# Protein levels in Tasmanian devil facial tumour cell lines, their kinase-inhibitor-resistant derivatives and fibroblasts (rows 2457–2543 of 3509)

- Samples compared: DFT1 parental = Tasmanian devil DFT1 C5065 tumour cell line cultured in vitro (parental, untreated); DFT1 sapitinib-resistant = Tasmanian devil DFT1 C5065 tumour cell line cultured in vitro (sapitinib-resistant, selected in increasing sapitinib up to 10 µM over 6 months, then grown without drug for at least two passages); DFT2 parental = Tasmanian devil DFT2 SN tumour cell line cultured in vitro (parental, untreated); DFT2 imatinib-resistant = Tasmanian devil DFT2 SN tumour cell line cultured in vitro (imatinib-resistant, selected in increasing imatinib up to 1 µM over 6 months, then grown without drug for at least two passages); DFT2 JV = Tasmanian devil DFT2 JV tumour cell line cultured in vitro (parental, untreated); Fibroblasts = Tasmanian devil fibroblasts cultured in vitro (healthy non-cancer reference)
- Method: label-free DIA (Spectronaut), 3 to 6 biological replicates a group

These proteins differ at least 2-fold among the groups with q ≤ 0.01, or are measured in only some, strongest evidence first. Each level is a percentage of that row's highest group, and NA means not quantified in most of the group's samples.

- RNPEP, Arginyl aminopeptidase [G3WDA9]  DFT1 parental = 44, DFT1 sapitinib-resistant = 47, DFT2 parental = 71, DFT2 imatinib-resistant = 46, DFT2 JV = 55, Fibroblasts = 100
- A0A7N4PH42, V-SNARE coiled-coil homology domain-containing protein  DFT1 parental = 42, DFT1 sapitinib-resistant = 47, DFT2 parental = 100, DFT2 imatinib-resistant = 80, DFT2 JV = 91, Fibroblasts = 77
- CNNM3, Metal transporter [G3WZL3]  DFT1 parental = 100, DFT1 sapitinib-resistant = 80, DFT2 parental = 70, DFT2 imatinib-resistant = 80, DFT2 JV = 58, Fibroblasts = 47
- LXN, Latexin [A0A7N4NVV8]  DFT1 parental = NA, DFT1 sapitinib-resistant = NA, DFT2 parental = 87, DFT2 imatinib-resistant = 31, DFT2 JV = 57, Fibroblasts = 100
- A0A7N4NIU6, Pleckstrin homology domain containing A4  DFT1 parental = 25, DFT1 sapitinib-resistant = 25, DFT2 parental = 100, DFT2 imatinib-resistant = 38, DFT2 JV = 64, Fibroblasts = NA
- TPCN1, Two pore segment channel 1 [G3WRZ5]  DFT1 parental = 20, DFT1 sapitinib-resistant = 89, DFT2 parental = 85, DFT2 imatinib-resistant = 65, DFT2 JV = 100, Fibroblasts = 82
- IGF2R, Insulin like growth factor 2 receptor [G3WT90]  DFT1 parental = 64, DFT1 sapitinib-resistant = 68, DFT2 parental = 56, DFT2 imatinib-resistant = 46, DFT2 JV = 72, Fibroblasts = 100
- DRG2, Developmentally regulated GTP binding protein 2 [G3W0D7]  DFT1 parental = 50, DFT1 sapitinib-resistant = 61, DFT2 parental = 67, DFT2 imatinib-resistant = 74, DFT2 JV = 65, Fibroblasts = 100
- PLIN3, Perilipin [A0A7N4PA51]  DFT1 parental = 100, DFT1 sapitinib-resistant = 91, DFT2 parental = 62, DFT2 imatinib-resistant = 37, DFT2 JV = 72, Fibroblasts = 65
- PHF6, PHD finger protein 6 [A0A7N4V5M7]  DFT1 parental = 100, DFT1 sapitinib-resistant = 87, DFT2 parental = 67, DFT2 imatinib-resistant = 73, DFT2 JV = 60, Fibroblasts = 40
- SH3BP4, SH3 domain binding protein 4 [G3VX87]  DFT1 parental = 39, DFT1 sapitinib-resistant = 84, DFT2 parental = 17, DFT2 imatinib-resistant = 32, DFT2 JV = NA, Fibroblasts = 100
- TTC13, Tetratricopeptide repeat domain 13 [G3X0T4]  DFT1 parental = 95, DFT1 sapitinib-resistant = 100, DFT2 parental = 57, DFT2 imatinib-resistant = 53, DFT2 JV = 60, Fibroblasts = 31
- FBXO28, F-box protein 28 [A0A7N4PE34]  DFT1 parental = 100, DFT1 sapitinib-resistant = 91, DFT2 parental = 59, DFT2 imatinib-resistant = 64, DFT2 JV = 63, Fibroblasts = 39
- CPZ, Carboxypeptidase Z [G3VHL8]  DFT1 parental = 17, DFT1 sapitinib-resistant = NA, DFT2 parental = NA, DFT2 imatinib-resistant = NA, DFT2 JV = NA, Fibroblasts = 100
- KLHL21, Kelch-like protein 21 [A0A7N4PHP2]  DFT1 parental = 60, DFT1 sapitinib-resistant = 50, DFT2 parental = 77, DFT2 imatinib-resistant = 100, DFT2 JV = 76, Fibroblasts = 48
- ACO2, Aconitate hydratase, mitochondrial [G3W8J9]  DFT1 parental = 93, DFT1 sapitinib-resistant = 100, DFT2 parental = 80, DFT2 imatinib-resistant = 66, DFT2 JV = 92, Fibroblasts = 48
- NAA16, N-alpha-acetyltransferase 16, NatA auxiliary subunit [A0A7N4PQL6]  DFT1 parental = 48, DFT1 sapitinib-resistant = 54, DFT2 parental = 93, DFT2 imatinib-resistant = 100, DFT2 JV = 84, Fibroblasts = 93
- POMT2, Dolichyl-phosphate-mannose--protein mannosyltransferase [A0A7N4V6A1]  DFT1 parental = 48, DFT1 sapitinib-resistant = 38, DFT2 parental = 97, DFT2 imatinib-resistant = 100, DFT2 JV = 95, Fibroblasts = 61
- CANX, Calnexin [A0A7N4NIH2]  DFT1 parental = 50, DFT1 sapitinib-resistant = 48, DFT2 parental = 54, DFT2 imatinib-resistant = 64, DFT2 JV = 67, Fibroblasts = 100
- NCS1, EF-hand domain-containing protein [A0A7N4PU14]  DFT1 parental = 27, DFT1 sapitinib-resistant = 21, DFT2 parental = NA, DFT2 imatinib-resistant = NA, DFT2 JV = 23, Fibroblasts = 100
- PFDN4, Prefoldin subunit 4 [A0A7N4NNE9]  DFT1 parental = 61, DFT1 sapitinib-resistant = 80, DFT2 parental = 58, DFT2 imatinib-resistant = 26, DFT2 JV = 43, Fibroblasts = 100
- LIAS, Lipoyl synthase, mitochondrial [A0A7N4UYM0]  DFT1 parental = 84, DFT1 sapitinib-resistant = 100, DFT2 parental = 69, DFT2 imatinib-resistant = 54, DFT2 JV = 68, Fibroblasts = 44
- PACSIN2, Protein kinase C and casein kinase substrate in neurons 2 [A0A7N4PDD7]  DFT1 parental = 47, DFT1 sapitinib-resistant = 53, DFT2 parental = 75, DFT2 imatinib-resistant = 87, DFT2 JV = 100, Fibroblasts = 42
- PLK1, Serine/threonine-protein kinase PLK [A0A7N4Q0Q2]  DFT1 parental = 45, DFT1 sapitinib-resistant = 44, DFT2 parental = 82, DFT2 imatinib-resistant = 99, DFT2 JV = 100, Fibroblasts = 66
- IKBKG, Inhibitor of nuclear factor kappa B kinase regulatory subunit gamma [G3VKD7]  DFT1 parental = 42, DFT1 sapitinib-resistant = 53, DFT2 parental = 66, DFT2 imatinib-resistant = 52, DFT2 JV = 59, Fibroblasts = 100
- DNAJB14, DnaJ heat shock protein family (Hsp40) member B14 [G3VUI5]  DFT1 parental = 60, DFT1 sapitinib-resistant = 83, DFT2 parental = 53, DFT2 imatinib-resistant = 45, DFT2 JV = 62, Fibroblasts = 100
- VANGL1, Vang-like protein [A0A7N4PXL2]  DFT1 parental = 53, DFT1 sapitinib-resistant = 50, DFT2 parental = 31, DFT2 imatinib-resistant = 44, DFT2 JV = 54, Fibroblasts = 100
- HNRNPH3, Heterogeneous nuclear ribonucleoprotein H3 [G3WBE2]  DFT1 parental = 100, DFT1 sapitinib-resistant = 91, DFT2 parental = 55, DFT2 imatinib-resistant = 61, DFT2 JV = 55, Fibroblasts = 46
- STARD7, StAR related lipid transfer domain containing 7 [G3VN35]  DFT1 parental = 100, DFT1 sapitinib-resistant = 96, DFT2 parental = 41, DFT2 imatinib-resistant = 38, DFT2 JV = 66, Fibroblasts = 53
- DSTYK, Dual serine/threonine and tyrosine protein kinase [A0A7N4NME5]  DFT1 parental = 47, DFT1 sapitinib-resistant = 48, DFT2 parental = 50, DFT2 imatinib-resistant = 51, DFT2 JV = 54, Fibroblasts = 100
- ZNF292, Zinc finger protein 292 [G3W3B7]  DFT1 parental = 100, DFT1 sapitinib-resistant = 74, DFT2 parental = 44, DFT2 imatinib-resistant = 44, DFT2 JV = 48, Fibroblasts = 35
- SUSD2, Sushi domain containing 2 [G3VKD4]  DFT1 parental = 43, DFT1 sapitinib-resistant = 34, DFT2 parental = 100, DFT2 imatinib-resistant = 26, DFT2 JV = 52, Fibroblasts = NA
- FAM8A1, Family with sequence similarity 8 member A1 [A0A7N4PYC4]  DFT1 parental = 62, DFT1 sapitinib-resistant = 80, DFT2 parental = 45, DFT2 imatinib-resistant = 40, DFT2 JV = 56, Fibroblasts = 100
- MPRIP, PH domain-containing protein [G3WY05]  DFT1 parental = 78, DFT1 sapitinib-resistant = 53, DFT2 parental = 58, DFT2 imatinib-resistant = 42, DFT2 JV = 40, Fibroblasts = 100
- A0A7N4PGZ4, Eukaryotic translation initiation factor 4E nuclear import factor 1  DFT1 parental = 34, DFT1 sapitinib-resistant = 40, DFT2 parental = 66, DFT2 imatinib-resistant = 100, DFT2 JV = 77, Fibroblasts = 72
- AFAP1, Actin filament associated protein 1 [G3WI22]  DFT1 parental = 41, DFT1 sapitinib-resistant = 54, DFT2 parental = 47, DFT2 imatinib-resistant = 51, DFT2 JV = 47, Fibroblasts = 100
- C1GALT1, Glycoprotein-N-acetylgalactosamine 3-beta-galactosyltransferase 1 [A0A7N4P5V9]  DFT1 parental = 45, DFT1 sapitinib-resistant = 47, DFT2 parental = 100, DFT2 imatinib-resistant = 92, DFT2 JV = 89, Fibroblasts = 85
- SEMA3A, Semaphorin 3A [A0A7N4P9M9]  DFT1 parental = 28, DFT1 sapitinib-resistant = 30, DFT2 parental = 21, DFT2 imatinib-resistant = 21, DFT2 JV = 55, Fibroblasts = 100
- NDUFB7, NADH dehydrogenase [ubiquinone] 1 beta subcomplex subunit 7 [A0A7N4NIZ0]  DFT1 parental = 27, DFT1 sapitinib-resistant = 29, DFT2 parental = 100, DFT2 imatinib-resistant = 65, DFT2 JV = 85, Fibroblasts = 87
- SPTBN1, Spectrin beta chain [G3W8Y7]  DFT1 parental = 100, DFT1 sapitinib-resistant = 75, DFT2 parental = 63, DFT2 imatinib-resistant = 46, DFT2 JV = 53, Fibroblasts = 50
- CCDC6, Coiled-coil domain containing 6 [G3X1J1]  DFT1 parental = 53, DFT1 sapitinib-resistant = 55, DFT2 parental = 51, DFT2 imatinib-resistant = 37, DFT2 JV = 39, Fibroblasts = 100
- OSBPL5, Oxysterol-binding protein [A0A7N4NKF6]  DFT1 parental = 92, DFT1 sapitinib-resistant = 100, DFT2 parental = 78, DFT2 imatinib-resistant = 44, DFT2 JV = 87, Fibroblasts = 48
- RAB1A, RAB1A, member RAS oncogene family [G3VLM4]  DFT1 parental = 46, DFT1 sapitinib-resistant = 52, DFT2 parental = 66, DFT2 imatinib-resistant = 54, DFT2 JV = 58, Fibroblasts = 100
- NDUFB4, NADH dehydrogenase [ubiquinone] 1 beta subcomplex subunit 4 [A0A7N4P312]  DFT1 parental = 22, DFT1 sapitinib-resistant = 20, DFT2 parental = 100, DFT2 imatinib-resistant = 47, DFT2 JV = 82, Fibroblasts = 73
- FRMD8, FERM domain-containing protein [A0A7N4NXJ7]  DFT1 parental = 52, DFT1 sapitinib-resistant = 46, DFT2 parental = 92, DFT2 imatinib-resistant = 77, DFT2 JV = 98, Fibroblasts = 100
- TMEM70, Transmembrane protein 70 [G3W7W4]  DFT1 parental = 90, DFT1 sapitinib-resistant = 100, DFT2 parental = 61, DFT2 imatinib-resistant = 54, DFT2 JV = 80, Fibroblasts = 43
- AP3M2, AP-3 complex subunit mu-2 [G3WZ94]  DFT1 parental = 96, DFT1 sapitinib-resistant = 100, DFT2 parental = 57, DFT2 imatinib-resistant = 41, DFT2 JV = 42, Fibroblasts = 76
- GPR137B, G protein-coupled receptor 137B [G3WAB6]  DFT1 parental = 71, DFT1 sapitinib-resistant = 64, DFT2 parental = 74, DFT2 imatinib-resistant = 100, DFT2 JV = 100, Fibroblasts = 32
- PACC1, Proton-activated chloride channel [G3W178]  DFT1 parental = 61, DFT1 sapitinib-resistant = 63, DFT2 parental = 46, DFT2 imatinib-resistant = 53, DFT2 JV = 66, Fibroblasts = 100
- EXT2, Exostosin glycosyltransferase 2 [A0A7N4NQG8]  DFT1 parental = 36, DFT1 sapitinib-resistant = 40, DFT2 parental = 47, DFT2 imatinib-resistant = 53, DFT2 JV = 60, Fibroblasts = 100
- AIM2, Uncharacterized protein [G3VTC6]  DFT1 parental = 33, DFT1 sapitinib-resistant = 41, DFT2 parental = 88, DFT2 imatinib-resistant = 99, DFT2 JV = 100, Fibroblasts = 56
- TP53RK, non-specific serine/threonine protein kinase [A0A7N4PD50]  DFT1 parental = 41, DFT1 sapitinib-resistant = 50, DFT2 parental = 100, DFT2 imatinib-resistant = 72, DFT2 JV = 76, Fibroblasts = 43
- CDK2AP1, Cyclin dependent kinase 2 associated protein 1 [A0A7N4V6J5]  DFT1 parental = 85, DFT1 sapitinib-resistant = 66, DFT2 parental = 96, DFT2 imatinib-resistant = 85, DFT2 JV = 100, Fibroblasts = 19
- NF2, NF2, moesin-ezrin-radixin like (MERLIN) tumor suppressor [G3VMS8]  DFT1 parental = 58, DFT1 sapitinib-resistant = 49, DFT2 parental = 100, DFT2 imatinib-resistant = 85, DFT2 JV = 90, Fibroblasts = 71
- PTRH2, aminoacyl-tRNA hydrolase [G3WVV1]  DFT1 parental = 88, DFT1 sapitinib-resistant = 49, DFT2 parental = 89, DFT2 imatinib-resistant = 100, DFT2 JV = 93, Fibroblasts = 64
- LIN7C, Protein lin-7 homolog [A0A7N4P1M7]  DFT1 parental = 100, DFT1 sapitinib-resistant = 74, DFT2 parental = 44, DFT2 imatinib-resistant = 41, DFT2 JV = 55, Fibroblasts = 44
- SDHC, Succinate dehydrogenase cytochrome b560 subunit, mitochondrial [A0A7N4PH36]  DFT1 parental = 100, DFT1 sapitinib-resistant = 85, DFT2 parental = 76, DFT2 imatinib-resistant = 68, DFT2 JV = 75, Fibroblasts = 44
- IFNGR1, Interferon gamma receptor 1 [A0A7N4PG72]  DFT1 parental = 36, DFT1 sapitinib-resistant = 48, DFT2 parental = 40, DFT2 imatinib-resistant = 100, DFT2 JV = 52, Fibroblasts = 64
- TRAF7, TNF receptor associated factor 7 [G3WVV7]  DFT1 parental = 41, DFT1 sapitinib-resistant = 36, DFT2 parental = 70, DFT2 imatinib-resistant = 82, DFT2 JV = 54, Fibroblasts = 100
- PYGB, Alpha-1,4 glucan phosphorylase [G3WZB9]  DFT1 parental = 40, DFT1 sapitinib-resistant = 50, DFT2 parental = 60, DFT2 imatinib-resistant = 41, DFT2 JV = 55, Fibroblasts = 100
- ACVR1, Serine/threonine-protein kinase receptor [G3WYP9]  DFT1 parental = 45, DFT1 sapitinib-resistant = 18, DFT2 parental = 21, DFT2 imatinib-resistant = 30, DFT2 JV = 24, Fibroblasts = 100
- FERMT2, FERM domain containing kindlin 2 [A0A7N4NI85]  DFT1 parental = 52, DFT1 sapitinib-resistant = 48, DFT2 parental = 54, DFT2 imatinib-resistant = 62, DFT2 JV = 50, Fibroblasts = 100
- GCLM, GCS light chain [G3VR55]  DFT1 parental = 49, DFT1 sapitinib-resistant = 58, DFT2 parental = 60, DFT2 imatinib-resistant = 59, DFT2 JV = 100, Fibroblasts = 74
- RASSF8, Ras association domain family member 8 [G3WGD8]  DFT1 parental = 81, DFT1 sapitinib-resistant = 68, DFT2 parental = 51, DFT2 imatinib-resistant = 39, DFT2 JV = 91, Fibroblasts = 100
- DOCK6, Dedicator of cytokinesis 6 [A0A7N4NTZ0]  DFT1 parental = 100, DFT1 sapitinib-resistant = 73, DFT2 parental = 38, DFT2 imatinib-resistant = 33, DFT2 JV = 41, Fibroblasts = 78
- A0A7N4P656, POZ/BTB and AT hook containing zinc finger 1  DFT1 parental = 35, DFT1 sapitinib-resistant = 44, DFT2 parental = 100, DFT2 imatinib-resistant = 96, DFT2 JV = 76, Fibroblasts = 70
- NCOA2, Nuclear receptor coactivator [G3WP29]  DFT1 parental = 45, DFT1 sapitinib-resistant = 49, DFT2 parental = 100, DFT2 imatinib-resistant = 71, DFT2 JV = 76, Fibroblasts = 46
- FMR1, Fragile X messenger ribonucleoprotein 1 [G3WIB3]  DFT1 parental = 100, DFT1 sapitinib-resistant = 90, DFT2 parental = 47, DFT2 imatinib-resistant = 52, DFT2 JV = 50, Fibroblasts = 70
- PRKCA, Protein kinase C [G3W6T1]  DFT1 parental = 53, DFT1 sapitinib-resistant = 49, DFT2 parental = 100, DFT2 imatinib-resistant = 66, DFT2 JV = 82, Fibroblasts = 37
- ASF1A, Anti-silencing function 1A histone chaperone [A0A7N4PPP7]  DFT1 parental = 74, DFT1 sapitinib-resistant = 71, DFT2 parental = 76, DFT2 imatinib-resistant = 100, DFT2 JV = 67, Fibroblasts = 38
- NBEA, Neurobeachin [A0A7N4V4F4]  DFT1 parental = 93, DFT1 sapitinib-resistant = 100, DFT2 parental = 48, DFT2 imatinib-resistant = 45, DFT2 JV = 48, Fibroblasts = 53
- INPP1, Inositol polyphosphate-1-phosphatase [A0A7N4UYJ6]  DFT1 parental = 35, DFT1 sapitinib-resistant = 43, DFT2 parental = 56, DFT2 imatinib-resistant = 55, DFT2 JV = 65, Fibroblasts = 100
- C3H1orf174, Uncharacterized protein [G3W3M0]  DFT1 parental = 100, DFT1 sapitinib-resistant = 86, DFT2 parental = 50, DFT2 imatinib-resistant = 41, DFT2 JV = 37, Fibroblasts = 57
- NIF3L1, NIF3-like protein 1 [G3WHH7]  DFT1 parental = 50, DFT1 sapitinib-resistant = 54, DFT2 parental = 85, DFT2 imatinib-resistant = 100, DFT2 JV = 82, Fibroblasts = 66
- PRORP, ribonuclease P [A0A7N4PPR7]  DFT1 parental = 98, DFT1 sapitinib-resistant = 96, DFT2 parental = 79, DFT2 imatinib-resistant = 100, DFT2 JV = 80, Fibroblasts = 50
- RAD54L2, RAD54 like 2 [A0A7N4PCE3]  DFT1 parental = 100, DFT1 sapitinib-resistant = 89, DFT2 parental = 42, DFT2 imatinib-resistant = 50, DFT2 JV = 43, Fibroblasts = 53
- GLRX, Glutaredoxin-1 [A0A7N4V0D0]  DFT1 parental = 100, DFT1 sapitinib-resistant = 67, DFT2 parental = 51, DFT2 imatinib-resistant = 31, DFT2 JV = 59, Fibroblasts = 92
- TBC1D24, TBC1 domain family member 24 [G3WNG7]  DFT1 parental = 61, DFT1 sapitinib-resistant = 66, DFT2 parental = 44, DFT2 imatinib-resistant = 44, DFT2 JV = 47, Fibroblasts = 100
- ACTN3, Actinin alpha 3 [G3W464]  DFT1 parental = 27, DFT1 sapitinib-resistant = 100, DFT2 parental = NA, DFT2 imatinib-resistant = NA, DFT2 JV = NA, Fibroblasts = 92
- ACSBG2, AMP-dependent synthetase/ligase domain-containing protein [G3W331]  DFT1 parental = 69, DFT1 sapitinib-resistant = 92, DFT2 parental = 59, DFT2 imatinib-resistant = 33, DFT2 JV = 27, Fibroblasts = 100
- LPIN1, phosphatidate phosphatase [G3VDD3]  DFT1 parental = 27, DFT1 sapitinib-resistant = 32, DFT2 parental = 100, DFT2 imatinib-resistant = 75, DFT2 JV = 56, Fibroblasts = 41
- SFXN1, Sidoreflexin [A0A7N4P2V9]  DFT1 parental = 100, DFT1 sapitinib-resistant = 79, DFT2 parental = 53, DFT2 imatinib-resistant = 50, DFT2 JV = 44, Fibroblasts = 51
- GTDC1, Glycosyltransferase-like domain-containing protein 1 [A0A7N4P569]  DFT1 parental = 72, DFT1 sapitinib-resistant = 78, DFT2 parental = 87, DFT2 imatinib-resistant = 100, DFT2 JV = 94, Fibroblasts = 40
- FOXG1, Forkhead box protein G1 [A0A7N4PQ26]  DFT1 parental = 100, DFT1 sapitinib-resistant = 85, DFT2 parental = NA, DFT2 imatinib-resistant = 32, DFT2 JV = NA, Fibroblasts = NA
- ACADS, Acyl-CoA dehydrogenase short chain [G3WS41]  DFT1 parental = 100, DFT1 sapitinib-resistant = 73, DFT2 parental = 47, DFT2 imatinib-resistant = 44, DFT2 JV = 52, Fibroblasts = 50
- PNKD, PNKD metallo-beta-lactamase domain containing [A0A7N4V5K1]  DFT1 parental = 53, DFT1 sapitinib-resistant = 44, DFT2 parental = 100, DFT2 imatinib-resistant = 61, DFT2 JV = 71, Fibroblasts = 45
- CCDC9B, Coiled-coil domain containing 9B [G3WKY7]  DFT1 parental = NA, DFT1 sapitinib-resistant = 22, DFT2 parental = 83, DFT2 imatinib-resistant = 35, DFT2 JV = 100, Fibroblasts = NA